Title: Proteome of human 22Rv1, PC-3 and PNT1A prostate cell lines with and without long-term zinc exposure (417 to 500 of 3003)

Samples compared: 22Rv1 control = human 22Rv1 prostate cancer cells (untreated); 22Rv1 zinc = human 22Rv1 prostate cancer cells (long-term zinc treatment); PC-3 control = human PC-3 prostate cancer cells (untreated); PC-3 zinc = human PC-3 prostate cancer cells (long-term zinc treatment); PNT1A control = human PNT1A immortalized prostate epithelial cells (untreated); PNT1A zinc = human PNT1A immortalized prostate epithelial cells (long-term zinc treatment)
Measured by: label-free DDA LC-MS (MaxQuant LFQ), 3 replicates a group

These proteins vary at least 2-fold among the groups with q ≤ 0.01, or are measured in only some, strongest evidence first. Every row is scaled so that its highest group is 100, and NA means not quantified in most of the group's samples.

RIDA 2-iminobutanoate/2-iminopropanoate deaminase [P52758] [22Rv1 control = 23, 22Rv1 zinc = 55, PC-3 control = 100, PC-3 zinc = 62, PNT1A control = 12, PNT1A zinc = 19]
COX20 Cytochrome c oxidase assembly protein COX20, mitochondrial [Q5RI15] [22Rv1 control = 100, 22Rv1 zinc = 55, PC-3 control = 56, PC-3 zinc = 79, PNT1A control = 19, PNT1A zinc = 19]
ACAA2 3-ketoacyl-CoA thiolase, mitochondrial [P42765] [22Rv1 control = 24, 22Rv1 zinc = 14, PC-3 control = 45, PC-3 zinc = 51, PNT1A control = 72, PNT1A zinc = 100]
P4HA2 Prolyl 4-hydroxylase subunit alpha-2 [O15460] [22Rv1 control = NA, 22Rv1 zinc = NA, PC-3 control = 10, PC-3 zinc = 6, PNT1A control = 46, PNT1A zinc = 100]
NFATC2IP NFATC2-interacting protein [Q8NCF5] [22Rv1 control = 40, 22Rv1 zinc = 38, PC-3 control = 19, PC-3 zinc = 9, PNT1A control = 100, PNT1A zinc = 85]
HPCAL1 Hippocalcin-like protein 1 [P37235] [22Rv1 control = 17, 22Rv1 zinc = 18, PC-3 control = 100, PC-3 zinc = 52, PNT1A control = 32, PNT1A zinc = 40]
NARS1 Asparagine--tRNA ligase, cytoplasmic [O43776] [22Rv1 control = 86, 22Rv1 zinc = 100, PC-3 control = 80, PC-3 zinc = 66, PNT1A control = 22, PNT1A zinc = 24]
SLC9A1 Sodium/hydrogen exchanger 1 [P19634] [22Rv1 control = 20, 22Rv1 zinc = 100, PC-3 control = NA, PC-3 zinc = 7, PNT1A control = 5, PNT1A zinc = 8]
FN1 Fibronectin [P02751] [22Rv1 control = 2, 22Rv1 zinc = 100, PC-3 control = 6, PC-3 zinc = 4, PNT1A control = NA, PNT1A zinc = 3]
ACOX1 Peroxisomal acyl-coenzyme A oxidase 1 [Q15067] [22Rv1 control = 34, 22Rv1 zinc = 30, PC-3 control = 100, PC-3 zinc = 51, PNT1A control = 17, PNT1A zinc = 17]
CSTB Cystatin-B [P04080] [22Rv1 control = 17, 22Rv1 zinc = 21, PC-3 control = 53, PC-3 zinc = 100, PNT1A control = 25, PNT1A zinc = 17]
ATAD3B ATPase family AAA domain-containing protein 3B [Q5T9A4] [22Rv1 control = 52, 22Rv1 zinc = 57, PC-3 control = 100, PC-3 zinc = 76, PNT1A control = 20, PNT1A zinc = 21]
LLGL2 LLGL scribble cell polarity complex component 2 [Q6P1M3] [22Rv1 control = 100, 22Rv1 zinc = 48, PC-3 control = 8, PC-3 zinc = 32, PNT1A control = 17, PNT1A zinc = 5]
EEF1A2 Elongation factor 1-alpha 2 [Q05639] [22Rv1 control = 41, 22Rv1 zinc = 33, PC-3 control = 100, PC-3 zinc = 47, PNT1A control = 21, PNT1A zinc = 64]
ALDH6A1 Methylmalonate-semialdehyde/malonate-semialdehyde dehydrogenase [acylating], mitochondrial [Q02252] [22Rv1 control = 100, 22Rv1 zinc = 38, PC-3 control = 10, PC-3 zinc = 8, PNT1A control = 20, PNT1A zinc = 28]
GNPNAT1 Glucosamine 6-phosphate N-acetyltransferase [Q96EK6] [22Rv1 control = 33, 22Rv1 zinc = 20, PC-3 control = 62, PC-3 zinc = 100, PNT1A control = 17, PNT1A zinc = 18]
CSRP2 Cysteine and glycine-rich protein 2 [Q16527] [22Rv1 control = 34, 22Rv1 zinc = 12, PC-3 control = 42, PC-3 zinc = 100, PNT1A control = 59, PNT1A zinc = 42]
UBE2C Ubiquitin-conjugating enzyme E2 C [O00762] [22Rv1 control = 7, 22Rv1 zinc = 2, PC-3 control = 13, PC-3 zinc = 6, PNT1A control = 100, PNT1A zinc = 90]
DAB2 Disabled homolog 2 [P98082] [22Rv1 control = NA, 22Rv1 zinc = NA, PC-3 control = 7, PC-3 zinc = 2, PNT1A control = 100, PNT1A zinc = 20]
FOXA1 Hepatocyte nuclear factor 3-alpha [P55317] [22Rv1 control = 100, 22Rv1 zinc = 54, PC-3 control = NA, PC-3 zinc = 12, PNT1A control = NA, PNT1A zinc = NA]
AKR1C3 Aldo-keto reductase family 1 member C3 [P42330] [22Rv1 control = 100, 22Rv1 zinc = 32, PC-3 control = 10, PC-3 zinc = NA, PNT1A control = 6, PNT1A zinc = NA]
QSOX2 Sulfhydryl oxidase 2 [Q6ZRP7] [22Rv1 control = 38, 22Rv1 zinc = 42, PC-3 control = 16, PC-3 zinc = 9, PNT1A control = 100, PNT1A zinc = 71]
MYO6 Unconventional myosin-VI [Q9UM54] [22Rv1 control = 100, 22Rv1 zinc = 81, PC-3 control = 24, PC-3 zinc = 30, PNT1A control = 23, PNT1A zinc = 27]
SFN 14-3-3 protein sigma [P31947] [22Rv1 control = 100, 22Rv1 zinc = 67, PC-3 control = 76, PC-3 zinc = 65, PNT1A control = 19, PNT1A zinc = 22]
SPAG9 C-Jun-amino-terminal kinase-interacting protein 4 [O60271] [22Rv1 control = 21, 22Rv1 zinc = 23, PC-3 control = 100, PC-3 zinc = 36, PNT1A control = 32, PNT1A zinc = 42]
TXNRD1 Thioredoxin reductase 1, cytoplasmic [Q16881] [22Rv1 control = 17, 22Rv1 zinc = 22, PC-3 control = 100, PC-3 zinc = 71, PNT1A control = 66, PNT1A zinc = 72]
RRM1 Ribonucleoside-diphosphate reductase large subunit [P23921] [22Rv1 control = 100, 22Rv1 zinc = 76, PC-3 control = 37, PC-3 zinc = 3, PNT1A control = 65, PNT1A zinc = 58]
NDRG1 Protein NDRG1 [Q92597] [22Rv1 control = 32, 22Rv1 zinc = 16, PC-3 control = 34, PC-3 zinc = 100, PNT1A control = 15, PNT1A zinc = 18]
DARS2 Aspartate--tRNA ligase, mitochondrial [Q6PI48] [22Rv1 control = 84, 22Rv1 zinc = 100, PC-3 control = 19, PC-3 zinc = 26, PNT1A control = 33, PNT1A zinc = 55]
IFIT5 Interferon-induced protein with tetratricopeptide repeats 5 [Q13325] [22Rv1 control = 9, 22Rv1 zinc = NA, PC-3 control = 54, PC-3 zinc = 93, PNT1A control = 68, PNT1A zinc = 100]
DDAH1 N(G),N(G)-dimethylarginine dimethylaminohydrolase 1 [O94760] [22Rv1 control = 76, 22Rv1 zinc = 100, PC-3 control = 41, PC-3 zinc = 37, PNT1A control = 21, PNT1A zinc = 25]
OTUD6B Deubiquitinase OTUD6B [Q8N6M0] [22Rv1 control = 30, 22Rv1 zinc = 42, PC-3 control = 100, PC-3 zinc = 56, PNT1A control = 12, PNT1A zinc = 12]
REXO2 Oligoribonuclease, mitochondrial [Q9Y3B8] [22Rv1 control = 19, 22Rv1 zinc = 28, PC-3 control = 67, PC-3 zinc = 100, PNT1A control = 33, PNT1A zinc = 37]
PKN2 Serine/threonine-protein kinase N2 [Q16513] [22Rv1 control = 15, 22Rv1 zinc = 7, PC-3 control = 31, PC-3 zinc = 26, PNT1A control = 100, PNT1A zinc = 67]
CARHSP1 Calcium-regulated heat-stable protein 1 [Q9Y2V2] [22Rv1 control = 21, 22Rv1 zinc = 21, PC-3 control = 29, PC-3 zinc = 29, PNT1A control = 100, PNT1A zinc = 80]
SDCBP Syntenin-1 [O00560] [22Rv1 control = 18, 22Rv1 zinc = 66, PC-3 control = 22, PC-3 zinc = 8, PNT1A control = 100, PNT1A zinc = 39]
GHDC GH3 domain-containing protein [Q8N2G8] [22Rv1 control = 46, 22Rv1 zinc = 100, PC-3 control = NA, PC-3 zinc = NA, PNT1A control = NA, PNT1A zinc = 6]
ERLIN2 Erlin-2 [O94905] [22Rv1 control = 72, 22Rv1 zinc = 100, PC-3 control = 17, PC-3 zinc = 18, PNT1A control = 44, PNT1A zinc = 35]
SUCLG2 Succinate--CoA ligase [GDP-forming] subunit beta, mitochondrial [Q96I99] [22Rv1 control = 82, 22Rv1 zinc = 100, PC-3 control = 34, PC-3 zinc = 49, PNT1A control = 18, PNT1A zinc = 29]
CUL2 Cullin-2 [Q13617] [22Rv1 control = 26, 22Rv1 zinc = 26, PC-3 control = 90, PC-3 zinc = 100, PNT1A control = 25, PNT1A zinc = 37]
CBX5 Chromobox protein homolog 5 [P45973] [22Rv1 control = 67, 22Rv1 zinc = 65, PC-3 control = 16, PC-3 zinc = 27, PNT1A control = 100, PNT1A zinc = 57]
HMGCL Hydroxymethylglutaryl-CoA lyase, mitochondrial [P35914] [22Rv1 control = 97, 22Rv1 zinc = 100, PC-3 control = 36, PC-3 zinc = 28, PNT1A control = 9, PNT1A zinc = 17]
TRIM32 E3 ubiquitin-protein ligase TRIM32 [Q13049] [22Rv1 control = 10, 22Rv1 zinc = 7, PC-3 control = 19, PC-3 zinc = 18, PNT1A control = 100, PNT1A zinc = 89]
TKFC Triokinase/FMN cyclase [Q3LXA3] [22Rv1 control = 79, 22Rv1 zinc = 100, PC-3 control = 44, PC-3 zinc = 21, PNT1A control = 21, PNT1A zinc = 24]
CCDC6 Coiled-coil domain-containing protein 6 [Q16204] [22Rv1 control = 29, 22Rv1 zinc = 32, PC-3 control = 67, PC-3 zinc = 100, PNT1A control = 21, PNT1A zinc = 34]
ALDH7A1 Alpha-aminoadipic semialdehyde dehydrogenase [P49419] [22Rv1 control = 30, 22Rv1 zinc = 25, PC-3 control = 45, PC-3 zinc = 27, PNT1A control = 67, PNT1A zinc = 100]
LDHA L-lactate dehydrogenase A chain [P00338] [22Rv1 control = 36, 22Rv1 zinc = 32, PC-3 control = 100, PC-3 zinc = 92, PNT1A control = 23, PNT1A zinc = 35]
CFL2 Cofilin-2 [Q9Y281] [22Rv1 control = 24, 22Rv1 zinc = 12, PC-3 control = 100, PC-3 zinc = 59, PNT1A control = 54, PNT1A zinc = 35]
FTL Ferritin light chain [P02792] [22Rv1 control = 34, 22Rv1 zinc = 87, PC-3 control = 7, PC-3 zinc = 15, PNT1A control = 60, PNT1A zinc = 100]
ABRACL Costars family protein ABRACL [Q9P1F3] [22Rv1 control = 100, 22Rv1 zinc = 89, PC-3 control = 21, PC-3 zinc = 27, PNT1A control = 23, PNT1A zinc = 26]
AGRN Agrin [O00468] [22Rv1 control = 8, 22Rv1 zinc = 46, PC-3 control = 57, PC-3 zinc = 100, PNT1A control = 22, PNT1A zinc = 12]
ANXA6 Annexin A6 [P08133] [22Rv1 control = 26, 22Rv1 zinc = 23, PC-3 control = 55, PC-3 zinc = 24, PNT1A control = 69, PNT1A zinc = 100]
STEAP1 STEAP1 protein [Q9UHE8] [22Rv1 control = 100, 22Rv1 zinc = NA, PC-3 control = NA, PC-3 zinc = 3, PNT1A control = NA, PNT1A zinc = NA]
GNG12 Guanine nucleotide-binding protein G(I)/G(S)/G(O) subunit gamma-12 [Q9UBI6] [22Rv1 control = 21, 22Rv1 zinc = 16, PC-3 control = 60, PC-3 zinc = 85, PNT1A control = 75, PNT1A zinc = 100]
PYCR1 Pyrroline-5-carboxylate reductase 1, mitochondrial [P32322] [22Rv1 control = 54, 22Rv1 zinc = 100, PC-3 control = 58, PC-3 zinc = 61, PNT1A control = 15, PNT1A zinc = 22]
MGST3 Glutathione S-transferase 3, mitochondrial [O14880] [22Rv1 control = 21, 22Rv1 zinc = 21, PC-3 control = 100, PC-3 zinc = 93, PNT1A control = 12, PNT1A zinc = 20]
TOMM34 Mitochondrial import receptor subunit TOM34 [Q15785] [22Rv1 control = 23, 22Rv1 zinc = 20, PC-3 control = 100, PC-3 zinc = 47, PNT1A control = 17, PNT1A zinc = 22]
TPM4 Tropomyosin alpha-4 chain [P67936] [22Rv1 control = 21, 22Rv1 zinc = 18, PC-3 control = 26, PC-3 zinc = 45, PNT1A control = 100, PNT1A zinc = 81]
TCEA1 Transcription elongation factor A protein 1 [P23193] [22Rv1 control = 91, 22Rv1 zinc = 86, PC-3 control = 25, PC-3 zinc = 22, PNT1A control = 100, PNT1A zinc = 77]
C8orf82 UPF0598 protein C8orf82 [Q6P1X6] [22Rv1 control = 100, 22Rv1 zinc = 56, PC-3 control = 24, PC-3 zinc = 7, PNT1A control = 5, PNT1A zinc = NA]
KTN1 Kinectin [Q86UP2] [22Rv1 control = 36, 22Rv1 zinc = 26, PC-3 control = 87, PC-3 zinc = 81, PNT1A control = 100, PNT1A zinc = 86]
TAGLN2 Transgelin-2 [P37802] [22Rv1 control = 27, 22Rv1 zinc = 19, PC-3 control = 83, PC-3 zinc = 100, PNT1A control = 71, PNT1A zinc = 96]
TMBIM6 Bax inhibitor 1 [P55061] [22Rv1 control = 100, 22Rv1 zinc = 90, PC-3 control = 12, PC-3 zinc = 43, PNT1A control = 79, PNT1A zinc = 59]
FH Fumarate hydratase, mitochondrial [P07954] [22Rv1 control = 84, 22Rv1 zinc = 100, PC-3 control = 71, PC-3 zinc = 70, PNT1A control = 26, PNT1A zinc = 38]
FCGRT IgG receptor FcRn large subunit p51 [P55899] [22Rv1 control = NA, 22Rv1 zinc = 10, PC-3 control = 75, PC-3 zinc = 15, PNT1A control = 100, PNT1A zinc = 25]
HP1BP3 Heterochromatin protein 1-binding protein 3 [Q5SSJ5] [22Rv1 control = 100, 22Rv1 zinc = 87, PC-3 control = 45, PC-3 zinc = 29, PNT1A control = 41, PNT1A zinc = 22]
RIPK2 Receptor-interacting serine/threonine-protein kinase 2 [O43353] [22Rv1 control = 10, 22Rv1 zinc = 9, PC-3 control = 42, PC-3 zinc = 100, PNT1A control = 13, PNT1A zinc = 7]
APOE Apolipoprotein E [P02649] [22Rv1 control = 3, 22Rv1 zinc = 100, PC-3 control = NA, PC-3 zinc = 5, PNT1A control = NA, PNT1A zinc = NA]
PLGRKT Plasminogen receptor (KT) [Q9HBL7] [22Rv1 control = 100, 22Rv1 zinc = 99, PC-3 control = 49, PC-3 zinc = 67, PNT1A control = 13, PNT1A zinc = 23]
HINT2 Adenosine 5'-monophosphoramidase HINT2 [Q9BX68] [22Rv1 control = 60, 22Rv1 zinc = 100, PC-3 control = 26, PC-3 zinc = 19, PNT1A control = 16, PNT1A zinc = 20]
CLIP2 CAP-Gly domain-containing linker protein 2 [Q9UDT6] [22Rv1 control = 18, 22Rv1 zinc = 13, PC-3 control = 100, PC-3 zinc = 53, PNT1A control = 38, PNT1A zinc = 65]
L1RE1 LINE-1 retrotransposable element ORF1 protein [Q9UN81] [22Rv1 control = 100, 22Rv1 zinc = 20, PC-3 control = 19, PC-3 zinc = 10, PNT1A control = 15, PNT1A zinc = 14]
ATIC Bifunctional purine biosynthesis protein ATIC [P31939] [22Rv1 control = 91, 22Rv1 zinc = 100, PC-3 control = 94, PC-3 zinc = 97, PNT1A control = 27, PNT1A zinc = 37]
ADSS1 Adenylosuccinate synthetase isozyme 1 [Q8N142] [22Rv1 control = 100, 22Rv1 zinc = 70, PC-3 control = 7, PC-3 zinc = 8, PNT1A control = 12, PNT1A zinc = 16]
LRRC8A Volume-regulated anion channel subunit LRRC8A [Q8IWT6] [22Rv1 control = 15, 22Rv1 zinc = 100, PC-3 control = 36, PC-3 zinc = 13, PNT1A control = 27, PNT1A zinc = 22]
STEAP2 Metalloreductase STEAP2 [Q8NFT2] [22Rv1 control = 100, 22Rv1 zinc = 4, PC-3 control = NA, PC-3 zinc = 6, PNT1A control = NA, PNT1A zinc = NA]
PSMD5 26S proteasome non-ATPase regulatory subunit 5 [Q16401] [22Rv1 control = 26, 22Rv1 zinc = 30, PC-3 control = 32, PC-3 zinc = 34, PNT1A control = 100, PNT1A zinc = 99]
ACAD10 Acyl-CoA dehydrogenase family member 10 [Q6JQN1] [22Rv1 control = 100, 22Rv1 zinc = 73, PC-3 control = 13, PC-3 zinc = 9, PNT1A control = 14, PNT1A zinc = 22]
PRKAR2A cAMP-dependent protein kinase type II-alpha regulatory subunit [P13861] [22Rv1 control = 100, 22Rv1 zinc = 83, PC-3 control = 69, PC-3 zinc = 59, PNT1A control = 23, PNT1A zinc = 26]
GCA Grancalcin [P28676] [22Rv1 control = 97, 22Rv1 zinc = 100, PC-3 control = 72, PC-3 zinc = 68, PNT1A control = 17, PNT1A zinc = 26]
TMSB4X Thymosin beta-4 [P62328] [22Rv1 control = 6, 22Rv1 zinc = 8, PC-3 control = 100, PC-3 zinc = 73, PNT1A control = 85, PNT1A zinc = 78]
MDH2 Malate dehydrogenase, mitochondrial [P40926] [22Rv1 control = 86, 22Rv1 zinc = 100, PC-3 control = 35, PC-3 zinc = 48, PNT1A control = 24, PNT1A zinc = 27]
CAPNS1 Calpain small subunit 1 [P04632] [22Rv1 control = 26, 22Rv1 zinc = 24, PC-3 control = 100, PC-3 zinc = 64, PNT1A control = 51, PNT1A zinc = 50]
AS3MT Arsenite methyltransferase [Q9HBK9] [22Rv1 control = 29, 22Rv1 zinc = 14, PC-3 control = 8, PC-3 zinc = 12, PNT1A control = 100, PNT1A zinc = 68]